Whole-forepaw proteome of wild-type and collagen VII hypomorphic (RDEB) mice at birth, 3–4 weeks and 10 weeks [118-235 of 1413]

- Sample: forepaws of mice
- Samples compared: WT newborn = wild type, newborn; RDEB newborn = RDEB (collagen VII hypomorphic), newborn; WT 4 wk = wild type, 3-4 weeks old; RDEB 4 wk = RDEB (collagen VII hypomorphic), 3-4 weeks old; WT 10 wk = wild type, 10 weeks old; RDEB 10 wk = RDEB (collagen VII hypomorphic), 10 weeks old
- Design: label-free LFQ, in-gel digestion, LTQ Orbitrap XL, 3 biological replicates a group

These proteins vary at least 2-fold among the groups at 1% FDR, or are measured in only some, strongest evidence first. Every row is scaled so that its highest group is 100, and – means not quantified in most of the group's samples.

Myadm (Myeloid-associated differentiation marker) [O35682]: WT newborn = 65, RDEB newborn = 100, WT 4 wk = 9, RDEB 4 wk = 15, WT 10 wk = 8, RDEB 10 wk = 22; Igkv12-41 (Immunoglobulin kappa chain variable 12-41) [P01635]: WT newborn = 4, RDEB newborn = 7, WT 4 wk = 21, RDEB 4 wk = 51, WT 10 wk = 23, RDEB 10 wk = 100; Col9a1 (Collagen alpha-1(IX) chain) [Q05722]: WT newborn = 100, RDEB newborn = 93, WT 4 wk = 9, RDEB 4 wk = 18, WT 10 wk = 3, RDEB 10 wk = 3; Ace (Angiotensin-converting enzyme) [P09470]: WT newborn = 4, RDEB newborn = 6, WT 4 wk = 23, RDEB 4 wk = 22, WT 10 wk = 100, RDEB 10 wk = 69; Cst6 (Cystatin E/M) [Q9D1B1]: WT newborn = 6, RDEB newborn = 5, WT 4 wk = 36, RDEB 4 wk = 100, WT 10 wk = 34, RDEB 10 wk = 65; Krt35 (Keratin, type I cuticular Ha5) [Q497I4]: WT newborn = 3, RDEB newborn = 2, WT 4 wk = 57, RDEB 4 wk = 100, WT 10 wk = 13, RDEB 10 wk = 6; Gm5938 (Predicted gene 5938) [A2AEN9]: WT newborn = 3, RDEB newborn = 3, WT 4 wk = 65, RDEB 4 wk = 33, WT 10 wk = 73, RDEB 10 wk = 100; Hrg (Histidine-rich glycoprotein) [Q9ESB3]: WT newborn = 3, RDEB newborn = 5, WT 4 wk = 8, RDEB 4 wk = 8, WT 10 wk = 47, RDEB 10 wk = 100; Itgb4 (Integrin beta-4) [A2A863]: WT newborn = 16, RDEB newborn = 11, WT 4 wk = 47, RDEB 4 wk = 34, WT 10 wk = 100, RDEB 10 wk = 65; Atp5f1e (ATP synthase F(1) complex subunit epsilon, mitochondrial) [P56382]: WT newborn = 2, RDEB newborn = 2, WT 4 wk = 8, RDEB 4 wk = –, WT 10 wk = 100, RDEB 10 wk = 38; Gstt1 (Glutathione S-transferase theta-1) [Q64471]: WT newborn = 11, RDEB newborn = 7, WT 4 wk = 22, RDEB 4 wk = 33, WT 10 wk = 100, RDEB 10 wk = 78; Obp1a (Odorant-binding protein 1a) [Q9D3H2]: WT newborn = 5, RDEB newborn = 4, WT 4 wk = 57, RDEB 4 wk = 35, WT 10 wk = 53, RDEB 10 wk = 100; Fmo2 (Dimethylaniline monooxygenase [N-oxide-forming] 2) [Q8K2I3]: WT newborn = 100, RDEB newborn = 88, WT 4 wk = 10, RDEB 4 wk = 6, WT 10 wk = 15, RDEB 10 wk = 14; Krt83 (Keratin 83) [E9Q1Y9]: WT newborn = 4, RDEB newborn = 2, WT 4 wk = 44, RDEB 4 wk = 100, WT 10 wk = 27, RDEB 10 wk = 10; Myh10 (Myosin-10) [Q61879]: WT newborn = 100, RDEB newborn = 78, WT 4 wk = 44, RDEB 4 wk = 43, WT 10 wk = 13, RDEB 10 wk = 16; Cstdc4 (Cystatin domain containing 4) [B2RV77]: WT newborn = 35, RDEB newborn = 52, WT 4 wk = 6, RDEB 4 wk = 100, WT 10 wk = –, RDEB 10 wk = 1; Inhca (Inhibitor of carbonic anhydrase) [Q9DBD0]: WT newborn = 8, RDEB newborn = 14, WT 4 wk = 40, RDEB 4 wk = 33, WT 10 wk = 100, RDEB 10 wk = 89.
Myoc (Myocilin) [O70624]: WT newborn = –, RDEB newborn = –, WT 4 wk = 2, RDEB 4 wk = 3, WT 10 wk = 100, RDEB 10 wk = 37; Ighg2b (Immunoglobulin heavy constant gamma 2B) [A0A075B5P3]: WT newborn = 8, RDEB newborn = 9, WT 4 wk = 7, RDEB 4 wk = 6, WT 10 wk = 26, RDEB 10 wk = 100; Hrnr (Hornerin) [Q8VHD8]: WT newborn = 62, RDEB newborn = 100, WT 4 wk = 5, RDEB 4 wk = 25, WT 10 wk = 64, RDEB 10 wk = 51; Itgam (Integrin alpha-M) [P05555]: WT newborn = 3, RDEB newborn = 8, WT 4 wk = 6, RDEB 4 wk = 53, WT 10 wk = 21, RDEB 10 wk = 100; Ctss (Cathepsin S) [O70370]: WT newborn = 5, RDEB newborn = –, WT 4 wk = –, RDEB 4 wk = 46, WT 10 wk = 8, RDEB 10 wk = 100; Lum (Lumican) [P51885]: WT newborn = 17, RDEB newborn = 18, WT 4 wk = 31, RDEB 4 wk = 20, WT 10 wk = 86, RDEB 10 wk = 100; Cyp2f2 (Cytochrome P450 2F2) [P33267]: WT newborn = 11, RDEB newborn = 12, WT 4 wk = 8, RDEB 4 wk = 5, WT 10 wk = 100, RDEB 10 wk = 46; P01654 (Ig kappa chain V-III region PC 2880/PC 1229): WT newborn = 5, RDEB newborn = 6, WT 4 wk = 22, RDEB 4 wk = 16, WT 10 wk = 56, RDEB 10 wk = 100; Col11a1 (Collagen alpha-1(XI) chain) [Q61245]: WT newborn = 100, RDEB newborn = 87, WT 4 wk = 40, RDEB 4 wk = 34, WT 10 wk = 5, RDEB 10 wk = 23; Nefl (Neurofilament light polypeptide) [P08551]: WT newborn = 10, RDEB newborn = 14, WT 4 wk = 29, RDEB 4 wk = 20, WT 10 wk = 100, RDEB 10 wk = 80; Serpinh1 (Serpin H1) [P19324]: WT newborn = 100, RDEB newborn = 92, WT 4 wk = 90, RDEB 4 wk = 62, WT 10 wk = 13, RDEB 10 wk = 14; Pdia5 (Protein disulfide-isomerase A5) [Q921X9]: WT newborn = 69, RDEB newborn = 38, WT 4 wk = 100, RDEB 4 wk = 56, WT 10 wk = 11, RDEB 10 wk = 13; Npl (N-acetylneuraminate lyase) [Q9DCJ9]: WT newborn = 79, RDEB newborn = 100, WT 4 wk = 29, RDEB 4 wk = 12, WT 10 wk = 12, RDEB 10 wk = 12; Glg1 (Golgi apparatus protein 1) [Q61543]: WT newborn = 94, RDEB newborn = 100, WT 4 wk = 65, RDEB 4 wk = 77, WT 10 wk = 10, RDEB 10 wk = 17; Anxa8 (Annexin A8) [O35640]: WT newborn = 20, RDEB newborn = 16, WT 4 wk = 57, RDEB 4 wk = 31, WT 10 wk = 94, RDEB 10 wk = 100; Coch (Cochlin) [Q62507]: WT newborn = –, RDEB newborn = –, WT 4 wk = 47, RDEB 4 wk = 4, WT 10 wk = 100, RDEB 10 wk = 11; Cbx5 (Chromobox protein homolog 5) [Q61686]: WT newborn = 87, RDEB newborn = 100, WT 4 wk = 25, RDEB 4 wk = 42, WT 10 wk = 11, RDEB 10 wk = 12.
Ckmt2 (Creatine kinase S-type, mitochondrial) [Q6P8J7]: WT newborn = 6, RDEB newborn = 15, WT 4 wk = 21, RDEB 4 wk = 12, WT 10 wk = 100, RDEB 10 wk = 82; Fkbp11 (Peptidyl-prolyl cis-trans isomerase FKBP11) [Q9D1M7]: WT newborn = 60, RDEB newborn = 57, WT 4 wk = 100, RDEB 4 wk = 58, WT 10 wk = 11, RDEB 10 wk = 13; Serpina1b (Alpha-1-antitrypsin 1-2) [P22599]: WT newborn = 13, RDEB newborn = 11, WT 4 wk = 26, RDEB 4 wk = 13, WT 10 wk = 100, RDEB 10 wk = 78; Gtf2i (General transcription factor II-I) [Q9ESZ8]: WT newborn = 100, RDEB newborn = 89, WT 4 wk = 57, RDEB 4 wk = 42, WT 10 wk = 19, RDEB 10 wk = 14; U2af1 (Splicing factor U2AF 35 kDa subunit) [Q9D883]: WT newborn = 100, RDEB newborn = 77, WT 4 wk = 30, RDEB 4 wk = 46, WT 10 wk = 8, RDEB 10 wk = 37; S100a8 (Protein S100-A8) [P27005]: WT newborn = 7, RDEB newborn = 15, WT 4 wk = 3, RDEB 4 wk = 26, WT 10 wk = 34, RDEB 10 wk = 100; Nes (Nestin) [Q6P5H2]: WT newborn = 65, RDEB newborn = 100, WT 4 wk = 10, RDEB 4 wk = 11, WT 10 wk = –, RDEB 10 wk = –; Dsg3 (Desmoglein-3) [O35902]: WT newborn = 9, RDEB newborn = 15, WT 4 wk = 52, RDEB 4 wk = 65, WT 10 wk = 86, RDEB 10 wk = 100; Nefh (Neurofilament heavy polypeptide) [P19246]: WT newborn = –, RDEB newborn = –, WT 4 wk = 9, RDEB 4 wk = 11, WT 10 wk = 82, RDEB 10 wk = 100; Fam114a1 (Protein Noxp20) [Q9D281]: WT newborn = 87, RDEB newborn = 55, WT 4 wk = 100, RDEB 4 wk = 69, WT 10 wk = 21, RDEB 10 wk = 14; Serpinc1 (Antithrombin-III) [P32261]: WT newborn = 13, RDEB newborn = 17, WT 4 wk = 46, RDEB 4 wk = 21, WT 10 wk = 69, RDEB 10 wk = 100; Rbp2 (Retinol-binding protein 2) [Q08652]: WT newborn = 43, RDEB newborn = 14, WT 4 wk = 4, RDEB 4 wk = 56, WT 10 wk = –, RDEB 10 wk = 100; Ctsk (Cathepsin K) [P55097]: WT newborn = 30, RDEB newborn = 41, WT 4 wk = 78, RDEB 4 wk = 100, WT 10 wk = 9, RDEB 10 wk = 8; Samhd1 (Deoxynucleoside triphosphate triphosphohydrolase SAMHD1) [Q60710]: WT newborn = 13, RDEB newborn = 12, WT 4 wk = 18, RDEB 4 wk = 42, WT 10 wk = 54, RDEB 10 wk = 100; Prg4 (Proteoglycan 4) [Q9JM99]: WT newborn = 9, RDEB newborn = 6, WT 4 wk = 22, RDEB 4 wk = 11, WT 10 wk = 100, RDEB 10 wk = 67; Krt17 (Keratin, type I cytoskeletal 17) [Q9QWL7]: WT newborn = 20, RDEB newborn = 22, WT 4 wk = 32, RDEB 4 wk = 100, WT 10 wk = 77, RDEB 10 wk = 89; Rcn3 (Reticulocalbin-3) [Q8BH97]: WT newborn = 69, RDEB newborn = 64, WT 4 wk = 100, RDEB 4 wk = 51, WT 10 wk = 11, RDEB 10 wk = 11.
Glul (Glutamine synthetase) [P15105]: WT newborn = 7, RDEB newborn = 15, WT 4 wk = 15, RDEB 4 wk = 29, WT 10 wk = 55, RDEB 10 wk = 100; Xpo5 (Exportin-5) [Q924C1]: WT newborn = 100, RDEB newborn = 87, WT 4 wk = 28, RDEB 4 wk = 42, WT 10 wk = 17, RDEB 10 wk = 11; Gpx7 (Glutathione peroxidase 7) [Q99LJ6]: WT newborn = 32, RDEB newborn = 29, WT 4 wk = 100, RDEB 4 wk = 54, WT 10 wk = 12, RDEB 10 wk = 12; Lrg1 (Leucine-rich HEV glycoprotein) [Q91XL1]: WT newborn = 3, RDEB newborn = 4, WT 4 wk = 4, RDEB 4 wk = 51, WT 10 wk = 81, RDEB 10 wk = 100; Serpind1 (Heparin cofactor 2) [P49182]: WT newborn = 5, RDEB newborn = –, WT 4 wk = 33, RDEB 4 wk = 22, WT 10 wk = 96, RDEB 10 wk = 100; Lss (Lanosterol synthase) [Q8BLN5]: WT newborn = 16, RDEB newborn = 9, WT 4 wk = 12, RDEB 4 wk = 9, WT 10 wk = 100, RDEB 10 wk = 39; Fth1 (Ferritin heavy chain) [P09528]: WT newborn = 12, RDEB newborn = 12, WT 4 wk = 13, RDEB 4 wk = 28, WT 10 wk = 63, RDEB 10 wk = 100; Gbe1 (1,4-alpha-glucan-branching enzyme) [Q9D6Y9]: WT newborn = 8, RDEB newborn = 10, WT 4 wk = 23, RDEB 4 wk = 12, WT 10 wk = 100, RDEB 10 wk = 71; Tcap (Telethonin) [O70548]: WT newborn = –, RDEB newborn = 4, WT 4 wk = 11, RDEB 4 wk = 6, WT 10 wk = 100, RDEB 10 wk = 34; Hsd17b7 (3-keto-steroid reductase/17-beta-hydroxysteroid dehydrogenase 7) [O88736]: WT newborn = –, RDEB newborn = –, WT 4 wk = 17, RDEB 4 wk = 11, WT 10 wk = 100, RDEB 10 wk = 47; Fscn1 (Fascin) [Q61553]: WT newborn = 100, RDEB newborn = 67, WT 4 wk = 30, RDEB 4 wk = 63, WT 10 wk = 9, RDEB 10 wk = 19; Myl9 (Myosin regulatory light polypeptide 9) [Q9CQ19]: WT newborn = 15, RDEB newborn = 12, WT 4 wk = 36, RDEB 4 wk = 85, WT 10 wk = 74, RDEB 10 wk = 100; Gpd2 (Glycerol-3-phosphate dehydrogenase, mitochondrial) [Q64521]: WT newborn = 10, RDEB newborn = 13, WT 4 wk = 31, RDEB 4 wk = 25, WT 10 wk = 100, RDEB 10 wk = 93; Vit (Vitrin) [Q8VHI5]: WT newborn = 10, RDEB newborn = 11, WT 4 wk = 100, RDEB 4 wk = 68, WT 10 wk = 12, RDEB 10 wk = 13; Tubb3 (Tubulin beta-3 chain) [Q9ERD7]: WT newborn = 10, RDEB newborn = 25, WT 4 wk = 33, RDEB 4 wk = 34, WT 10 wk = 92, RDEB 10 wk = 100; Sparc (SPARC) [P07214]: WT newborn = 60, RDEB newborn = 58, WT 4 wk = 100, RDEB 4 wk = 87, WT 10 wk = 21, RDEB 10 wk = 13; Cox7a1 (Cytochrome c oxidase subunit 7A1, mitochondrial) [P56392]: WT newborn = –, RDEB newborn = –, WT 4 wk = 10, RDEB 4 wk = –, WT 10 wk = 100, RDEB 10 wk = 49.
Atp2a3 (Sarcoplasmic/endoplasmic reticulum calcium ATPase 3) [Q64518]: WT newborn = 5, RDEB newborn = 37, WT 4 wk = 17, RDEB 4 wk = 13, WT 10 wk = 100, RDEB 10 wk = 80; Krt33a (Keratin, type I cuticular Ha3-I) [Q8K0Y2]: WT newborn = 4, RDEB newborn = 5, WT 4 wk = 41, RDEB 4 wk = 100, WT 10 wk = 25, RDEB 10 wk = 9; Vtn (Vitronectin) [P29788]: WT newborn = 8, RDEB newborn = –, WT 4 wk = 18, RDEB 4 wk = 17, WT 10 wk = 51, RDEB 10 wk = 100; Flg2 (Filaggrin-2) [Q2VIS4]: WT newborn = 12, RDEB newborn = 43, WT 4 wk = 2, RDEB 4 wk = 100, WT 10 wk = 45, RDEB 10 wk = 14; Mvp (Major vault protein) [Q9EQK5]: WT newborn = 15, RDEB newborn = 19, WT 4 wk = 44, RDEB 4 wk = 63, WT 10 wk = 65, RDEB 10 wk = 100; Gsdmc (Gasdermin-C) [Q99NB5]: WT newborn = 34, RDEB newborn = 39, WT 4 wk = 7, RDEB 4 wk = 100, WT 10 wk = 24, RDEB 10 wk = 92; Aspn (Asporin) [Q99MQ4]: WT newborn = 17, RDEB newborn = 22, WT 4 wk = 30, RDEB 4 wk = 31, WT 10 wk = 99, RDEB 10 wk = 100; Acan (Aggrecan core protein) [Q61282]: WT newborn = 49, RDEB newborn = 100, WT 4 wk = 36, RDEB 4 wk = 57, WT 10 wk = 8, RDEB 10 wk = 8; Hmgb3 (High mobility group protein B3) [O54879]: WT newborn = 100, RDEB newborn = 76, WT 4 wk = 52, RDEB 4 wk = 46, WT 10 wk = 16, RDEB 10 wk = 15; Dhrs7 (Dehydrogenase/reductase SDR family member 7) [Q9CXR1]: WT newborn = 11, RDEB newborn = 15, WT 4 wk = 43, RDEB 4 wk = 21, WT 10 wk = 100, RDEB 10 wk = 51; Pelp1 (Proline-, glutamic acid- and leucine-rich protein 1) [Q9DBD5]: WT newborn = 100, RDEB newborn = 99, WT 4 wk = 31, RDEB 4 wk = 34, WT 10 wk = 24, RDEB 10 wk = 11; Spp1 (Osteopontin) [P10923]: WT newborn = 100, RDEB newborn = 90, WT 4 wk = 9, RDEB 4 wk = 54, WT 10 wk = 14, RDEB 10 wk = 12; Igkv1-135 (Immunoglobulin kappa variable 1-135) [A0A0B4J1H7]: WT newborn = 2, RDEB newborn = 5, WT 4 wk = 2, RDEB 4 wk = 17, WT 10 wk = 4, RDEB 10 wk = 100; Fkbp9 (Peptidyl-prolyl cis-trans isomerase FKBP9) [Q9Z247]: WT newborn = 61, RDEB newborn = 59, WT 4 wk = 100, RDEB 4 wk = 72, WT 10 wk = 11, RDEB 10 wk = 15; Got1 (Aspartate aminotransferase, cytoplasmic) [P05201]: WT newborn = 15, RDEB newborn = 17, WT 4 wk = 30, RDEB 4 wk = 18, WT 10 wk = 100, RDEB 10 wk = 57; Adss1 (Adenylosuccinate synthetase isozyme 1) [P28650]: WT newborn = 5, RDEB newborn = 12, WT 4 wk = 23, RDEB 4 wk = 16, WT 10 wk = 100, RDEB 10 wk = 44; Klk10 (Kallikrein j) [Q99M20]: WT newborn = –, RDEB newborn = 5, WT 4 wk = 87, RDEB 4 wk = 100, WT 10 wk = 67, RDEB 10 wk = 78.
Mfge8 (Lactadherin) [P21956]: WT newborn = 20, RDEB newborn = 19, WT 4 wk = 100, RDEB 4 wk = 89, WT 10 wk = 74, RDEB 10 wk = 76; Cp (Ceruloplasmin) [G3X9T8]: WT newborn = 10, RDEB newborn = 15, WT 4 wk = 47, RDEB 4 wk = 61, WT 10 wk = 52, RDEB 10 wk = 100; Smc2 (Structural maintenance of chromosomes protein 2) [Q8CG48]: WT newborn = 100, RDEB newborn = 87, WT 4 wk = 24, RDEB 4 wk = 52, WT 10 wk = 12, RDEB 10 wk = 11; Lamb3 (Laminin subunit beta-3) [Q61087]: WT newborn = 10, RDEB newborn = 15, WT 4 wk = 30, RDEB 4 wk = 21, WT 10 wk = 100, RDEB 10 wk = 57; Cdsn (Corneodesmosin) [Q7TPC1]: WT newborn = 11, RDEB newborn = 13, WT 4 wk = 27, RDEB 4 wk = 26, WT 10 wk = 100, RDEB 10 wk = 40; Gstm1 (Glutathione S-transferase Mu 1) [P10649]: WT newborn = 20, RDEB newborn = 20, WT 4 wk = 44, RDEB 4 wk = 34, WT 10 wk = 95, RDEB 10 wk = 100; Colgalt1 (Procollagen galactosyltransferase 1) [Q8K297]: WT newborn = 100, RDEB newborn = 73, WT 4 wk = 48, RDEB 4 wk = 30, WT 10 wk = 12, RDEB 10 wk = 12; Gamt (Guanidinoacetate N-methyltransferase) [O35969]: WT newborn = 40, RDEB newborn = 100, WT 4 wk = 40, RDEB 4 wk = 28, WT 10 wk = 10, RDEB 10 wk = 6; Ddx46 (Probable ATP-dependent RNA helicase DDX46) [Q569Z5]: WT newborn = 100, RDEB newborn = 77, WT 4 wk = 47, RDEB 4 wk = 30, WT 10 wk = 11, RDEB 10 wk = 21; P01638 (Ig kappa chain V-V region L6): WT newborn = –, RDEB newborn = –, WT 4 wk = 6, RDEB 4 wk = 6, WT 10 wk = 4, RDEB 10 wk = 100; Tpm2 (Tropomyosin beta chain) [P58774]: WT newborn = 11, RDEB newborn = 25, WT 4 wk = 20, RDEB 4 wk = 22, WT 10 wk = 100, RDEB 10 wk = 49; Crym (Ketimine reductase mu-crystallin) [O54983]: WT newborn = 5, RDEB newborn = –, WT 4 wk = 4, RDEB 4 wk = 17, WT 10 wk = 100, RDEB 10 wk = 11; Arap1 (Arf-GAP with Rho-GAP domain, ANK repeat and PH domain-containing protein 1) [Q4LDD4]: WT newborn = 100, RDEB newborn = 63, WT 4 wk = 24, RDEB 4 wk = 32, WT 10 wk = 14, RDEB 10 wk = 14; Psmb8 (Proteasome subunit beta type-8) [P28063]: WT newborn = 6, RDEB newborn = –, WT 4 wk = 7, RDEB 4 wk = 54, WT 10 wk = 12, RDEB 10 wk = 100; Scgb1b27 (ABPA27) [Q91WB5]: WT newborn = 5, RDEB newborn = 5, WT 4 wk = 88, RDEB 4 wk = 100, WT 10 wk = 44, RDEB 10 wk = 51; Fhl3 (Four and a half LIM domains protein 3) [Q9R059]: WT newborn = 19, RDEB newborn = 12, WT 4 wk = 14, RDEB 4 wk = 17, WT 10 wk = 100, RDEB 10 wk = 42; Uqcrfs1 (Cytochrome b-c1 complex subunit Rieske, mitochondrial) [Q9CR68]: WT newborn = 38, RDEB newborn = 14, WT 4 wk = 45, RDEB 4 wk = 19, WT 10 wk = 100, RDEB 10 wk = 87.
Ifi47 (GTP-binding protein) [Q61635]: WT newborn = 7, RDEB newborn = –, WT 4 wk = 6, RDEB 4 wk = 16, WT 10 wk = 6, RDEB 10 wk = 100; Tmsb10 (Thymosin beta-10) [Q6ZWY8]: WT newborn = 9, RDEB newborn = 21, WT 4 wk = 100, RDEB 4 wk = 21, WT 10 wk = 46, RDEB 10 wk = 52; Sod3 (Extracellular superoxide dismutase [Cu-Zn]) [O09164]: WT newborn = 13, RDEB newborn = 17, WT 4 wk = 73, RDEB 4 wk = 59, WT 10 wk = 100, RDEB 10 wk = 96; Atp1b4 (Protein ATP1B4) [Q99ME6]: WT newborn = 13, RDEB newborn = 100, WT 4 wk = 4, RDEB 4 wk = 5, WT 10 wk = –, RDEB 10 wk = –; Dhcr24 (Delta(24)-sterol reductase) [Q8VCH6]: WT newborn = 3, RDEB newborn = 6, WT 4 wk = 17, RDEB 4 wk = 12, WT 10 wk = 100, RDEB 10 wk = 15; Mcpt4 (Mast cell protease 4) [P21812]: WT newborn = 15, RDEB newborn = 12, WT 4 wk = 19, RDEB 4 wk = 34, WT 10 wk = 41, RDEB 10 wk = 100; Stfa2 (Stefin-2) [P35174]: WT newborn = 37, RDEB newborn = 58, WT 4 wk = 9, RDEB 4 wk = 100, WT 10 wk = –, RDEB 10 wk = 9; Mpc1 (Mitochondrial pyruvate carrier 1) [P63030]: WT newborn = –, RDEB newborn = 10, WT 4 wk = 14, RDEB 4 wk = 26, WT 10 wk = 88, RDEB 10 wk = 100; Enpp3 (Ectonucleotide pyrophosphatase/phosphodiesterase family member 3) [Q6DYE8]: WT newborn = 12, RDEB newborn = 12, WT 4 wk = 100, RDEB 4 wk = 57, WT 10 wk = 17, RDEB 10 wk = 20; Cstdc5 (Cystatin domain containing 5) [Q497J0]: WT newborn = 83, RDEB newborn = 100, WT 4 wk = 23, RDEB 4 wk = 89, WT 10 wk = 4, RDEB 10 wk = 38; Mybph (Myosin-binding protein H) [P70402]: WT newborn = 8, RDEB newborn = 19, WT 4 wk = 12, RDEB 4 wk = 5, WT 10 wk = 100, RDEB 10 wk = 8; Cryab (Alpha-crystallin B chain) [P23927]: WT newborn = 10, RDEB newborn = 20, WT 4 wk = 15, RDEB 4 wk = 18, WT 10 wk = 100, RDEB 10 wk = 38; Elp3 (Elongator complex protein 3) [Q9CZX0]: WT newborn = 100, RDEB newborn = 60, WT 4 wk = 38, RDEB 4 wk = 32, WT 10 wk = 16, RDEB 10 wk = 10; Krtap13-20 (Keratin-associated protein) [Q9D746]: WT newborn = 100, RDEB newborn = 43, WT 4 wk = 19, RDEB 4 wk = 18, WT 10 wk = 14, RDEB 10 wk = 5; Omd (Osteomodulin) [O35103]: WT newborn = 14, RDEB newborn = 10, WT 4 wk = 100, RDEB 4 wk = 53, WT 10 wk = –, RDEB 10 wk = 8; Clu (Clusterin) [Q06890]: WT newborn = 13, RDEB newborn = 11, WT 4 wk = 20, RDEB 4 wk = 42, WT 10 wk = 100, RDEB 10 wk = 94.